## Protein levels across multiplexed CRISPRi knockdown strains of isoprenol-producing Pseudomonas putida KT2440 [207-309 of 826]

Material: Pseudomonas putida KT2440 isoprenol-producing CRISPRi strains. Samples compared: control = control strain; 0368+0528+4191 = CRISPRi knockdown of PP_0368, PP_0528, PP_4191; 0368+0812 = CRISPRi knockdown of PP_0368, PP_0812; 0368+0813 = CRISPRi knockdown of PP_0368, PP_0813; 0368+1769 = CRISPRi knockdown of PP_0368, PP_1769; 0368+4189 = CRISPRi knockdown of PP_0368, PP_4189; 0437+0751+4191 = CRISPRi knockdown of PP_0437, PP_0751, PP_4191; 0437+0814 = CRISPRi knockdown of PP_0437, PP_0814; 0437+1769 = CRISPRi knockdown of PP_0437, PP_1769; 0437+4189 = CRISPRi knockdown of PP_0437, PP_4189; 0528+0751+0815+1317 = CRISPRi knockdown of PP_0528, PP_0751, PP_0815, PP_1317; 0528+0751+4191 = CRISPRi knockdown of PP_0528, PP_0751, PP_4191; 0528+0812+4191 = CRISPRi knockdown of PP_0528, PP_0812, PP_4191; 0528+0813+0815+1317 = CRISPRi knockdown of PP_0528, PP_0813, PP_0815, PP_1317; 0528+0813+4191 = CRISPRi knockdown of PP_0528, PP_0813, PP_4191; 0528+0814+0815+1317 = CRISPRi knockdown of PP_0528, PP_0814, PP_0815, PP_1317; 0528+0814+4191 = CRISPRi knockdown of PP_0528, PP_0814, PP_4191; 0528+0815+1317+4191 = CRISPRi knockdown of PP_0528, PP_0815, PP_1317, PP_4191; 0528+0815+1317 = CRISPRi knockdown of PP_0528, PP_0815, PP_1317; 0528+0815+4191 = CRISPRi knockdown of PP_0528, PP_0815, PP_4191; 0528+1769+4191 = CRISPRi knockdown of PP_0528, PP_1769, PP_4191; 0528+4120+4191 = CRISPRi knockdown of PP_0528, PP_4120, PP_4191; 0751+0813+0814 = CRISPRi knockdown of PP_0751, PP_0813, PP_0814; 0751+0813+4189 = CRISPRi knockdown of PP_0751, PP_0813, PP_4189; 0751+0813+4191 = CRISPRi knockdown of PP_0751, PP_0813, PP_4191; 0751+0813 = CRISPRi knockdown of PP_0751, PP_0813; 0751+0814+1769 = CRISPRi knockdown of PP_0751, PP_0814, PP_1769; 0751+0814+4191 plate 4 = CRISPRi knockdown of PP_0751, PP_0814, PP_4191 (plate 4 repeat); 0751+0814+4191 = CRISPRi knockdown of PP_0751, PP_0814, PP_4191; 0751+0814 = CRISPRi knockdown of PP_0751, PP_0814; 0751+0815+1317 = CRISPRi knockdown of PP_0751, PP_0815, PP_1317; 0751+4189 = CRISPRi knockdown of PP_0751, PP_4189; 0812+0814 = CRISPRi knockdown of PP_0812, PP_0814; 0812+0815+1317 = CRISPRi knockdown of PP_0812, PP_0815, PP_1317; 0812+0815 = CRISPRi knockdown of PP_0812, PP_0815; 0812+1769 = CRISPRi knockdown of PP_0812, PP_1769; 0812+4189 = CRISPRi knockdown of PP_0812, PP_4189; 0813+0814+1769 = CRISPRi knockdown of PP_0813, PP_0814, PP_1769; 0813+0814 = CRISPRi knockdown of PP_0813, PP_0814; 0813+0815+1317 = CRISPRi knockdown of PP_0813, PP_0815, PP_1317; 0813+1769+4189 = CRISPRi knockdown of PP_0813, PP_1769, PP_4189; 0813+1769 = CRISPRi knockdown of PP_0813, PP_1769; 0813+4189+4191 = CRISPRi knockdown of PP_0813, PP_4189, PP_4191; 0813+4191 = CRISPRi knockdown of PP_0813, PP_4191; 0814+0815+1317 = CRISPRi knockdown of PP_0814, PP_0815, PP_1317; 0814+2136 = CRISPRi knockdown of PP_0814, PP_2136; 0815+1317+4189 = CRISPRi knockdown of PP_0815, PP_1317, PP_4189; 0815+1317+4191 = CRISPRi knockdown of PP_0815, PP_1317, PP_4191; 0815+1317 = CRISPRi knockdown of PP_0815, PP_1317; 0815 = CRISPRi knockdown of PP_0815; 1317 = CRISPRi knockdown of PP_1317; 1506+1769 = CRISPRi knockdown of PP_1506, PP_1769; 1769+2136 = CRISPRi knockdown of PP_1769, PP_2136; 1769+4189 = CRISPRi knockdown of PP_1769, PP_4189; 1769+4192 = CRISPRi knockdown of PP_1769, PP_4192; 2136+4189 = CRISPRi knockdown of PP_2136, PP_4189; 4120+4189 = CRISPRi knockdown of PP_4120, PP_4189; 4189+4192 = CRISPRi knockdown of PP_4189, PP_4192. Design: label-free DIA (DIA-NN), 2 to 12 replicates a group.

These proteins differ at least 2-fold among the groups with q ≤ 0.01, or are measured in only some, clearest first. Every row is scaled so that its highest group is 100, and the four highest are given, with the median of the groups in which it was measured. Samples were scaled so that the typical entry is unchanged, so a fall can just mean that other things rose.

Glucose-1-phosphate thymidylyltransferase (rmlA) [Q88LZ3]: 0751+0813 (100), 0751+0814 (96), 0368+0812 (95), 0368+0813 (92), median of 58 (61); Betaine aldehyde dehydrogenase, putative (PP_1481) [Q88MT7]: 0815+1317 (100), 0528+0815+1317 (78), 0528+4120+4191 (71), 0528+1769+4191 (69), median of 58 (30); Glycine betaine-binding protein, putative (PP_1741) [Q88M34]: 0368+0528+4191 (100), 0528+0751+4191 (98), 0528+0812+4191 (93), 0815+1317+4189 (86), median of 57 (38); Amino acid ABC transporter, periplasmic amino acid-binding protein (PP_1071) [Q88NY2]: 0814+0815+1317 (100), 0813+0814 (93), 0528+0814+0815+1317 (92), 0814+2136 (91), median of 58 (59); Aconitate hydratase, putative (PP_2336) [Q88KF4]: 0751+0813+0814 (100), 0751+0815+1317 (90), 0813+1769 (77), 0368+1769 (76), median of 58 (44); PhnB-like domain-containing protein (PP_3629) [Q88GT8]: 0815+1317 (100), 0528+1769+4191 (68), 0528+4120+4191 (67), 0528+0751+0815+1317 (63), median of 52 (26); Uncharacterized protein (PP_1795) [Q88LY1]: 0437+1769 (100), 0751+0814+1769 (74), 0528+0751+0815+1317 (73), 4120+4189 (71), median of 42 (15); Large ribosomal subunit protein uL24 (rplX) [Q88QM4]: 2136+4189 (100), 0813+1769+4189 (92), control (88), 1317 (82), median of 58 (62).
Large ribosomal subunit protein uL15 (rplO) [Q88QL6]: 0813+1769+4189 (100), 2136+4189 (81), 1317 (74), control (72), median of 58 (51); Dicarboxylate MFS transporter (PP_1400) [Q88N16]: 1769+4189 (100), 0751+0814+1769 (91), 4189+4192 (84), 0751+0813+4191 (82), median of 58 (26); Methyl-accepting chemotaxis transducer (PP_3557) [Q88H08]: 0528+0815+1317+4191 (100), 2136+4189 (89), 0368+4189 (74), 0814+2136 (65), median of 57 (19); Gluconate transporter (gntP) [Q88HE3]: 0814+2136 (100), 0813+0814 (83), 1769+2136 (79), 0813+0814+1769 (72), median of 58 (53); Toxin secretion ATP-binding protein (PP_0167) [Q88RG3]: 0813+4191 (100), 4189+4192 (90), 0815+1317 (90), 0528+0812+4191 (89), median of 58 (50); Ethanolamine ammonia-lyase small subunit (eutC) [Q88QF2]: 0815+1317 (100), 0815 (97), 0437+4189 (94), 0813+0815+1317 (89), median of 58 (58); Ketol-acid reductoisomerase (NADP(+)) (ilvC) [Q88DZ0]: 0751+0813+0814 (100), 1506+1769 (93), 0437+1769 (91), 1769+2136 (91), median of 58 (63); Nitrate-binding protein NasS, putative (PP_2094) [Q88L41]: 0815+1317 (100), 0815 (98), 1317 (83), 0812+0815 (81), median of 58 (64).
Citrate synthase (PP_2335) [Q88KF5]: 0751+0813+0814 (100), 1769+2136 (85), 0437+1769 (81), 1769+4192 (79), median of 58 (45); Small ribosomal subunit protein uS14 (rpsN) [Q88QM2]: 0751+0813+0814 (100), 0813+1769+4189 (79), 0751+0813+4189 (78), 2136+4189 (75), median of 58 (44); Isocitrate dehydrogenase, NADP-dependent, monomeric-type (PP_4012) [Q88FS1]: 0751+0813+4189 (100), 1769+4189 (100), 0751+4189 (95), 4189+4192 (94), median of 58 (63); ABC transporter, periplasmic binding protein (PP_1726) [Q88M48]: 0815 (100), 0528+0814+0815+1317 (79), 0815+1317 (78), 0813+4189+4191 (75), median of 58 (54); 30S ribosomal protein S1 (rpsA) [Q88M03]: 0815+1317+4191 (100), 1317 (98), 2136+4189 (98), 4120+4189 (95), median of 58 (76); S1 RNA binding domain protein (PP_0245) [Q88R88]: 0751+0814+1769 (100), 2136+4189 (81), 1769+4189 (80), 0751+0814 (74), median of 58 (39); Glycosyl transferase, putative (PP_1786) [Q88LZ0]: 0812+4189 (100), 0751+4189 (100), 0528+0751+0815+1317 (99), 0528+0815+1317 (97), median of 58 (64); Large ribosomal subunit protein bL9 (rplI) [Q88DF1]: 0813+1769+4189 (100), 4120+4189 (81), 1769+4189 (77), control (75), median of 58 (52).
Anti-sigma F factor antagonist, putative (PP_4364) [Q88ET9]: 0528+0813+0815+1317 (100), 0528+1769+4191 (94), 0528+0815+4191 (90), 0528+0815+1317 (86), median of 58 (46); Imelysin-like domain-containing protein (PP_0909) [Q88PE1]: 0528+0814+0815+1317 (100), 0814+2136 (96), 0814+0815+1317 (92), 0812+0815+1317 (88), median of 58 (52); Methyl-accepting chemotaxis transducer, putative (PP_4888) [Q88DD9]: 0368+4189 (100), 0528+0815+1317 (99), 0814+2136 (96), 1769+2136 (95), median of 58 (51); Branched-chain amino acid ABC transporter, periplasmic amino acid-binding protein, putative (PP_4841) [Q88DI4]: 0528+1769+4191 (100), 0528+0814+0815+1317 (91), 0812+0815+1317 (85), 0437+0814 (84), median of 58 (53); Methyl-accepting chemotaxis transducer (PP_3950) [Q88FX6]: 0815 (100), 0815+1317 (94), 0368+1769 (78), 0528+0813+0815+1317 (75), median of 56 (35); Uncharacterized protein (PP_3785) [Q88GD9]: 0528+0815+1317 (100), 0437+0814 (86), 0815+1317 (80), 0812+0815 (75), median of 16 (26); ATP-dependent RNA helicase RhlE (rhlE) [Q88D48]: 0813+1769+4189 (100), 0751+4189 (98), 0813+1769 (93), 0368+1769 (92), median of 58 (71); Iron-sulfur cluster-binding protein (PP_4259) [Q88F40]: 0814+0815+1317 (100), 0528+0814+0815+1317 (96), 0813+0814+1769 (93), 0812+0814 (87), median of 58 (47).
Circularly permuted ATP-grasp type 2 domain-containing protein (PP_2688) [Q88JG1]: 0812+0815 (100), 1317 (98), 0815+1317+4191 (93), control (88), median of 58 (73); Aminoglycoside phosphotransferase domain-containing protein (PP_3925) [Q88G01]: 1769+2136 (100), 0368+0813 (77), 0368+0812 (75), 2136+4189 (59), median of 30 (26); 2-isopropylmalate synthase (leuA) [Q88P28]: 1506+1769 (100), 0437+0814 (93), 1769+2136 (92), 0813+1769 (80), median of 58 (62); DNA-binding protein HU-alpha (hupA) [Q88C70]: 1769+2136 (100), 0528+4120+4191 (92), 0528+1769+4191 (90), 0528+0751+0815+1317 (65), median of 46 (32); Hydrolase, haloacid dehalogenase-like family (PP_2052) [Q88L83]: 1769+2136 (100), 0813+1769 (94), 1317 (73), 0813+1769+4189 (69), median of 57 (31); Stringent starvation protein B (sspB) [Q88N91]: 1317 (100), 0437+0751+4191 (96), 0751+0814+4191 (94), 0368+0812 (90), median of 57 (65); Quinolinate synthase A (nadA) [Q88NH8]: 0813+1769+4189 (100), 0751+0814 (98), 0815+1317+4191 (94), 0751+0814+1769 (91), median of 58 (19); DUF6285 domain-containing protein (PP_2792) [Q88J57]: 0815+1317 (100), 0815 (99), 0528+1769+4191 (90), 0812+0815+1317 (79), median of 58 (35).
Conserved domain protein (PP_1246) [Q88NG3]: 4189+4192 (100), 0815+1317 (85), 0437+0814 (82), 0751+4189 (80), median of 49 (22); ImcF-like family protein (PP_3091) [Q88IA8]: 0751+0814+4191 plate 4 (100), 0815+1317 (94), 0437+4189 (87), 0528+1769+4191 (86), median of 57 (29); Type VI secretion system effector, Hcp1 family (PP_3089) [Q88IB0]: 0528+0814+0815+1317 (100), 0528+0815+1317 (95), 0528+1769+4191 (91), 0528+0815+4191 (88), median of 58 (58); Aldose-ketose isomerase (PP_1014) [Q88P39]: 0815 (100), 0815+1317 (97), 0437+0814 (93), 0812+0815+1317 (78), median of 58 (47); 2,4-dienoyl-CoA reductase FadH (fadH) [Q88LC7]: 1769+2136 (100), 2136+4189 (85), 0814+2136 (76), 0751+0813+4189 (17), median of 26 (10); Phosphate ABC transporter, periplasmic phosphate-binding protein (pstS) [Q88C54]: 0528+1769+4191 (100), 0813+4189+4191 (94), 0437+0814 (91), 0815+1317 (82), median of 57 (36); Protein kinase (PP_0397) [Q88QU0]: 0528+4120+4191 (100), 0528+1769+4191 (90), 0528+0814+4191 (90), 0528+0815+1317 (86), median of 58 (66); Quinate dehydrogenase (Pyrroloquinoline-quinone), putative (PP_3569) [Q88GZ6]: 0751+0813+0814 (100), 0815+1317 (43), 0815 (30), 0813+1769 (29), median of 49 (13).
Chemotaxis protein CheV (chev-2) [Q88L09]: 0813+0814 (100), 0751+0813+0814 (75), 2136+4189 (67), 0528+0815+1317+4191 (65), median of 58 (32); Probable efflux pump periplasmic linker TtgA (ttgA) [Q88N30]: 0751+0813+0814 (100), 0813+0814+1769 (83), 0751+0813+4189 (63), 1506+1769 (61), median of 58 (33); Small ribosomal subunit protein uS19 (rpsS) [Q88QN1]: 0813+1769+4189 (100), 0751+0813+0814 (96), 0751+0814 (74), 1317 (72), median of 58 (35); Membrane protein insertase YidC (yidC) [P0A140]: 0815+1317+4189 (100), 2136+4189 (99), 0751+0813+4191 (97), 0751+0814+1769 (97), median of 58 (78); Sensory box protein/response regulator (PP_4959) [Q88D68]: 0815+1317 (100), 0528+4120+4191 (91), 0528+1769+4191 (87), 0813+4189+4191 (73), median of 35 (27); Saccharopine dehydrogenase (PP_2928) [Q88IS1]: control (100), 1506+1769 (98), 1769+4192 (98), 0751+0815+1317 (98), median of 58 (77); Large ribosomal subunit protein uL2 (rplB) [Q88QN2]: 0813+1769+4189 (100), 1317 (77), 0751+0813+4189 (75), control (73), median of 58 (54); Large ribosomal subunit protein uL6 (rplF) [Q88QM0]: 0813+1769+4189 (100), 0815+1317+4191 (99), 0751+0813+0814 (94), 0751+0813+4189 (93), median of 58 (58).
Large ribosomal subunit protein bL35 (rpmI) [Q88K25]: 0813+1769+4189 (100), 0751+0814 (87), 2136+4189 (84), control (77), median of 58 (53); Exopolysaccharide transport protein, putative (PP_3127) [Q88I74]: 0528+0815+4191 (100), 0815+1317 (97), 0528+0813+0815+1317 (91), 0528+0814+4191 (86), median of 57 (57); OmpA family protein (PP_1121) [Q88NT3]: 0815 (100), 0528+0751+4191 (94), 0815+1317 (89), 0813+0814+1769 (77), median of 58 (55); Phosphoenolpyruvate carboxylase (ppc) [Q88MR4]: 0437+0814 (100), 0815+1317 (92), 0812+0815 (87), 0751+0813 (83), median of 58 (36); Small ribosomal subunit protein uS5 (rpsE) [Q88QL8]: 0751+0813+4189 (100), 0813+1769+4189 (93), 2136+4189 (85), 0751+0813+0814 (85), median of 58 (55); Electron transfer flavoprotein-ubiquinone oxidoreductase, putative (PP_4203) [Q88F95]: 2136+4189 (100), 1769+2136 (98), 0368+4189 (84), 0814+2136 (81), median of 58 (42); Uncharacterized protein (PP_3611) [Q88GV6]: 0815+1317 (100), 0528+0813+0815+1317 (92), 0528+4120+4191 (86), 0813+0814+1769 (85), median of 58 (53); Lon protease (lon-2) [Q88KI8]: 1769+4189 (100), 1506+1769 (92), 1769+2136 (84), 0437+1769 (83), median of 58 (60).
Large ribosomal subunit protein uL18 (rplR) [Q88QL9]: 2136+4189 (100), 0751+0813+0814 (98), 0813+1769+4189 (97), 0751+0813+4189 (90), median of 58 (59); Phosphomannomutase/phosphoglucomutase (algC) [Q88C93]: 4189+4192 (100), 0528+4120+4191 (84), 0751+4189 (79), 1317 (79), median of 58 (47); Betaine aldehyde dehydrogenase (betB) [Q88CW7]: 0368+1769 (100), 0751+0813 (82), 0528+0815+1317+4191 (78), 0812+0815 (77), median of 58 (38); Beta-ketothiolase (PP_3754) [Q88GH0]: 0813+0815+1317 (100), 0751+0813+0814 (96), 0815 (96), 0528+0812+4191 (92), median of 58 (51); Large ribosomal subunit protein bL21 (rplU) [Q88Q10]: 0813+1769+4189 (100), 0751+0813+0814 (87), 0815+1317+4191 (86), 0751+0813+4189 (82), median of 58 (55); Universal stress protein family (PP_3288) [Q88HR5]: 0528+0815+4191 (100), 0528+0751+0815+1317 (64), 0528+4120+4191 (54), 0368+1769 (49), median of 50 (13); Indole-3-glycerol phosphate synthase (trpC) [Q88QR6]: 0528+0815+4191 (100), 1769+4189 (78), 1769+4192 (77), 0437+1769 (76), median of 58 (54); Transcriptional activator, putative (PP_3186) [Q88I16]: 0368+0813 (100), 1506+1769 (97), 0437+0814 (95), 0528+1769+4191 (93), median of 56 (38).
Soluble lytic transglycosylase, putative (PP_2130) [Q88L07]: 0528+0751+4191 (100), 0528+0814+4191 (96), 0813+0815+1317 (84), 0751+0813+0814 (77), median of 47 (24); Rieske 2Fe-2S family protein (PP_3212) [Q88HZ0]: 0528+0814+0815+1317 (100), 0528+0815+1317 (90), 0814+2136 (79), 0813+0814+1769 (77), median of 55 (31); 3-oxoacyl-(Acyl-carrier-protein) reductase (PP_0581) [Q88QB3]: 0813+4189+4191 (100), 0813+0815+1317 (96), 0528+0813+4191 (87), 0528+0815+4191 (83), median of 55 (42); Large ribosomal subunit protein bL32 (rpmF) [Q88LL9]: 0813+1769+4189 (100), 0751+0813+4189 (82), 0751+0813+0814 (77), 0815+1317+4191 (77), median of 58 (46); Exodeoxyribonuclease III (xthA) [Q88IV9]: 0368+0812 (100), 0437+1769 (98), 0812+0815 (81), 0437+0814 (64), median of 58 (27); Retropepsin-like aspartic endopeptidase domain-containing protein (PP_0333) [Q88R01]: 0437+4189 (100), 0812+0815 (90), 0368+1769 (75), 0751+0813 (58), median of 52 (34); Small ribosomal subunit protein uS3 (rpsC) [Q88QM9]: 2136+4189 (100), 1317 (99), 0813+1769+4189 (96), 0815+1317+4191 (92), median of 58 (68); 3-carboxy-cis,cis-muconate cycloisomerase (pcaB) [Q88N37]: 0751+0813 (100), 0812+0815 (93), 0437+4189 (73), 0368+1769 (71), median of 57 (27).
DUF4214 domain-containing protein (PP_1794) [Q88LY2]: 1317 (100), 2136+4189 (93), 0813+0814 (89), 0813+1769+4189 (87), median of 50 (32); ATP synthase gamma chain (atpG) [Q88BX3]: 0368+0813 (100), 0528+1769+4191 (99), 0812+0815+1317 (82), 0813+0814+1769 (80), median of 58 (56); Large ribosomal subunit protein bL27 (rpmA) [Q88Q09]: 0813+1769+4189 (100), 1769+4189 (64), 2136+4189 (63), 1317 (62), median of 58 (37); Gamma-glutamyltransferase (ggt-2) [Q88E09]: 0528+1769+4191 (100), 0528+0815+4191 (74), 0812+1769 (71), 0812+0815+1317 (67), median of 54 (18); Small ribosomal subunit protein bS21 (rpsU) [P0A165]: 0813+1769+4189 (100), 1769+4189 (83), 0751+0813+0814 (81), 2136+4189 (81), median of 58 (58); Methylenetetrahydrofolate reductase (metF) [Q88D51]: 0815+1317 (100), 0528+0815+1317 (97), 0815 (85), 0437+0814 (79), median of 57 (35); Glutathione S-transferase family protein (PP_2536) [Q88JW1]: 0815+1317 (100), 0528+1769+4191 (88), 0528+0813+0815+1317 (85), 0815 (83), median of 56 (30); Small ribosomal subunit protein uS4 (rpsD) [Q88QL2]: 0751+0813+4189 (100), control (93), 4120+4189 (87), 0815+1317+4191 (87), median of 58 (64).
Uncharacterized protein (PP_1959) [Q88LH3]: 0814+0815+1317 (100), 0437+4189 (72), 0528+0814+0815+1317 (71), 0437+0814 (70), median of 49 (19); Heme/hemin ABC transporter, periplasmic heme/hemin-binding protein (PP_4689) [Q88DX9]: 0528+4120+4191 (100), 0528+1769+4191 (84), 0813+4189+4191 (76), 0528+0815+4191 (44), median of 28 (26); Dehydrogenase subunit, putative (PP_1661) [Q88MB3]: 0528+0751+4191 (100), 0813+4189+4191 (96), 0528+0814+0815+1317 (87), 0528+0815+1317 (86), median of 52 (14); Iron ABC transporter, periplasmic iron-binding protein, putative (PP_4881) [Q88DE5]: 0813+0814+1769 (100), 0528+1769+4191 (93), 0814+0815+1317 (91), 0368+0812 (90), median of 58 (62); ProQ/FinO domain-containing protein (PP_2182) [Q88KV7]: 0813+1769+4189 (100), 1317 (71), 1769+2136 (70), 2136+4189 (64), median of 58 (36); Outer membrane protein OprG (oprG) [Q88QI8]: 0751+0813+0814 (100), 0813+0814+1769 (89), 0813+1769 (61), 0751+0814 (61), median of 58 (16); Esterified fatty acid cis/trans isomerase (cti) [Q88KB4]: 0751+0813 (100), 0528+0815+4191 (97), 0812+0815 (97), 0368+1769 (95), median of 58 (22); Uncharacterized protein (PP_2277) [Q88KL3]: 0751+0813+4189 (100), 0815+1317+4191 (39), 0751+0815+1317 (29), control (22), median of 34 (10).
Aconitate isomerase (PP_2337) [Q88KF3]: 0751+0813+0814 (100), 0813+0814+1769 (85), 0368+1769 (68), 0813+1769 (67), median of 58 (32); D-2-hydroxyglutarate dehydrogenase (ydiJ) [Q88EH0]: control (100), 0437+1769 (98), 0813+1769+4189 (94), 1769+2136 (93), median of 58 (48); SGNH/GDSL hydrolase family protein (PP_2387) [Q88KA3]: 1506+1769 (100), 1769+4192 (87), control (72), 0528+4120+4191 (72), median of 46 (21); Nucleoid-associated protein PP_4268 (PP_4268) [Q88F31]: 0751+0813+4189 (100), 0751+0813+0814 (87), 0813+0814+1769 (87), 0815+1317+4191 (60), median of 58 (30); Long-chain acyl-CoA thioester hydrolase family protein (PP_4975) [Q88D52]: 0813+1769+4189 (100), 0368+1769 (94), 0813+0814+1769 (92), 0528+0815+4191 (91), median of 58 (47); Small ribosomal subunit protein uS9 (rpsI) [Q88N96]: 0813+1769+4189 (100), 1317 (95), 2136+4189 (93), control (83), median of 58 (57); Flavohemoglobin expression-modulating QEGLA motif protein (PP_1499) [Q88MS0]: 0812+0815 (100), 0528+0751+0815+1317 (95), 0528+0812+4191 (93), 0528+1769+4191 (82), median of 58 (35).